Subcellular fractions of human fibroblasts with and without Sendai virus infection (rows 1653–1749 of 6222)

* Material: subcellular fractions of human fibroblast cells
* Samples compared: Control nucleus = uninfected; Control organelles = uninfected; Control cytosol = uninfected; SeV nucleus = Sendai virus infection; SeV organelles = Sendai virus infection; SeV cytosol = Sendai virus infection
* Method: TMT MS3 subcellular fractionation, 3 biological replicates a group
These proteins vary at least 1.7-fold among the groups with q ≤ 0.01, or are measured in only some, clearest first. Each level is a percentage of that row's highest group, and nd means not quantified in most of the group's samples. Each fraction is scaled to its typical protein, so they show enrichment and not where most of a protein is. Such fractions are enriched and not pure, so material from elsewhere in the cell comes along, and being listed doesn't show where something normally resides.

gene name	protein	Control nucleus	Control organelles	Control cytosol	SeV nucleus	SeV organelles	SeV cytosol
PHF8	Histone lysine demethylase PHF8	100	20	20	88	18	16
H3C1	Histone H3.1	89	19	13	100	14	12
CTTN	Src substrate cortactin	25	24	100	26	27	96
CSE1L	Exportin-2	20	21	97	20	24	100
PAXX	Protein PAXX	24	19	90	21	24	100
CTSA	Lysosomal protective protein	30	100	19	29	96	23
DDX19A	ATP-dependent RNA helicase DDX19A	20	25	100	23	26	100
RRP12	RRP12-like protein	100	19	26	92	18	25
MCAM	Cell surface glycoprotein MUC18	61	98	18	67	100	16
SLC44A1	Choline transporter-like protein 1	63	87	16	76	100	16
RBM5	RNA-binding protein 5	100	23	24	93	17	20
PHB1	Prohibitin 1	75	100	21	63	82	24
AP3B1	AP-3 complex subunit beta-1	21	50	99	22	51	100
POTEI	POTE ankyrin domain family member I	36	21	95	39	24	100
PRKAA1	5'-AMP-activated protein kinase catalytic subunit alpha-1	17	33	98	17	33	100
XPO7	Exportin-7	18	21	92	18	23	100
HBS1L	HBS1-like protein	23	43	100	21	44	98
MCMBP	Mini-chromosome maintenance complex-binding protein	29	18	94	25	22	100
SF3B3	Splicing factor 3B subunit 3	98	24	39	100	20	38
BACC1	BPTF-associated chromatin complex component 1	100	19	55	97	16	59
APLP2	Amyloid beta precursor like protein 2	46	98	18	50	100	17
NIPBL	Nipped-B-like protein	94	22	22	100	20	21
MON2	Protein MON2 homolog	19	27	94	19	33	100
PSMB5	Proteasome subunit beta type-5	25	19	86	23	19	100
EEF1E1	Eukaryotic translation elongation factor 1 epsilon-1	16	35	100	15	30	93
RBM26	RNA-binding protein 26	100	19	17	93	19	17
DDX39A	ATP-dependent RNA helicase DDX39A	93	21	34	100	16	33
CARM1	Histone-arginine methyltransferase CARM1	25	21	100	19	24	92
RBM22	Pre-mRNA-splicing factor RBM22	100	19	29	99	20	28
TIMM9	Mitochondrial import inner membrane translocase subunit Tim9	87	100	18	80	93	18
EFTUD2	116 kDa U5 small nuclear ribonucleoprotein component	100	23	44	99	22	41
MRPS17	Small ribosomal subunit protein uS17m	76	100	14	75	87	17
BSG	Basigin	73	100	13	73	98	12
ALKBH5	RNA demethylase ALKBH5	100	20	27	100	18	26
CTR9	RNA polymerase-associated protein CTR9 homolog	100	18	32	98	19	30
SIRT1	NAD-dependent protein deacetylase sirtuin-1	66	21	92	59	20	100
ELP3	Elongator complex protein 3	18	33	100	18	31	100
TMEM259	Membralin	48	100	18	44	97	11
TBC1D9B	TBC1 domain family member 9B	15	32	100	16	32	84
PIGA	Phosphatidylinositol N-acetylglucosaminyltransferase subunit A	67	100	13	76	97	13
GOLGA3	Golgin subfamily A member 3	22	26	100	23	30	93
PPP1R13L	RelA-associated inhibitor	17	23	100	22	29	84
ARFGEF2	Brefeldin A-inhibited guanine nucleotide-exchange protein 2	22	42	90	23	44	100
PSMC3	26S proteasome regulatory subunit 6A	29	23	92	29	21	100
NOL9	Polynucleotide 5'-hydroxyl-kinase NOL9	99	19	24	100	17	19
AMDHD2	N-acetylglucosamine-6-phosphate deacetylase	14	20	87	17	19	100
SLC7A1	High affinity cationic amino acid transporter 1	45	100	17	48	88	15
IRAK2	Interleukin-1 receptor-associated kinase-like 2	9	11	28	19	28	100
UBR5	E3 ubiquitin-protein ligase UBR5	100	26	61	99	25	64
ESYT1	Extended synaptotagmin-1	76	100	22	65	98	21
PSMG2	Proteasome assembly chaperone 2	19	25	100	18	22	96
SLC12A9	Solute carrier family 12 member 9	31	100	21	31	100	21
EEF1A1	Elongation factor 1-alpha 1	24	42	98	26	39	100
ISG15	Ubiquitin-like protein ISG15	8	8	23	16	32	100
EMC8	ER membrane protein complex subunit 8	97	100	18	96	95	15
SNRPG	Small nuclear ribonucleoprotein G	93	18	25	100	16	22
AKAP9	A-kinase anchor protein 9	25	37	95	24	41	100
RAB2B	Ras-related protein Rab-2B	33	100	25	32	95	23
ATP5PF	ATP synthase peripheral stalk subunit F6, mitochondrial	76	100	15	68	91	16
FKBP5	Peptidyl-prolyl cis-trans isomerase FKBP5	82	22	85	68	20	100
MGME1	Mitochondrial genome maintenance exonuclease 1	74	100	21	67	86	23
ZNF326	DBIRD complex subunit ZNF326	85	16	17	100	15	12
EIF5	Eukaryotic translation initiation factor 5	24	57	99	20	55	100
SLFN14	Protein SLFN14	13	28	89	12	31	100
ATP2B4	Plasma membrane calcium-transporting ATPase 4	64	100	20	62	95	22
ETNK1	Ethanolamine kinase 1	18	25	97	19	24	100
UIMC1	BRCA1-A complex subunit RAP80	92	19	29	100	17	25
CHML	Rab proteins geranylgeranyltransferase component A 2	10	17	100	10	18	81
ASPH	Aspartyl/asparaginyl beta-hydroxylase	84	98	20	83	100	21
FBXO4	F-box only protein 4	17	25	100	18	29	92
RBM12B	RNA-binding protein 12B	85	19	26	100	14	26
RAD1	Cell cycle checkpoint protein RAD1	38	18	86	39	17	100
PYCR3	Pyrroline-5-carboxylate reductase 3	22	16	95	21	17	100
ZCCHC17	Zinc finger CCHC domain-containing protein 17	100	35	13	81	43	13
HSD17B12	Very-long-chain 3-oxoacyl-CoA reductase	78	100	19	73	93	20
ACADVL	Very long-chain specific acyl-CoA dehydrogenase, mitochondrial	83	100	20	83	86	20
OXR1	Oxidation resistance protein 1	15	25	98	16	28	100
MARVELD1	MARVEL domain-containing protein 1	58	100	16	60	100	15
HSPA6	Heat shock 70 kDa protein 6	27	22	98	27	24	100
PSMB3	Proteasome subunit beta type-3	27	22	90	25	20	100
CD44	CD44 antigen	66	100	21	69	98	19
TAF9	Transcription initiation factor TFIID subunit 9	100	21	27	92	19	24
SLC16A7	Monocarboxylate transporter 2	47	100	11	44	79	10
SPIRE1	Protein spire homolog 1	19	35	100	17	37	95
PRKAR2A	cAMP-dependent protein kinase type II-alpha regulatory subunit	26	25	97	26	27	100
POLR1E	DNA-directed RNA polymerase I subunit RPA49	98	25	25	100	20	21
RHOA	Transforming protein RhoA	24	33	100	22	33	91
LIN54	Protein lin-54 homolog	100	26	18	96	22	15
MRC2	C-type mannose receptor 2	44	99	23	41	100	21
HMGB1	High mobility group protein B1	30	17	88	28	16	100
SPCS3	Signal peptidase complex subunit 3	93	99	17	94	100	14
C4A	Complement C4-A	27	100	41	20	86	35
ARFIP1	Arfaptin-1	22	46	100	25	46	96
RALGPS2	Ras-specific guanine nucleotide-releasing factor RalGPS2	18	32	100	19	34	90
C7orf25	UPF0415 protein C7orf25	17	24	97	16	25	100
FLNB	Filamin-B	41	23	100	39	27	91
AKAP8	A-kinase anchor protein 8	93	18	35	100	18	34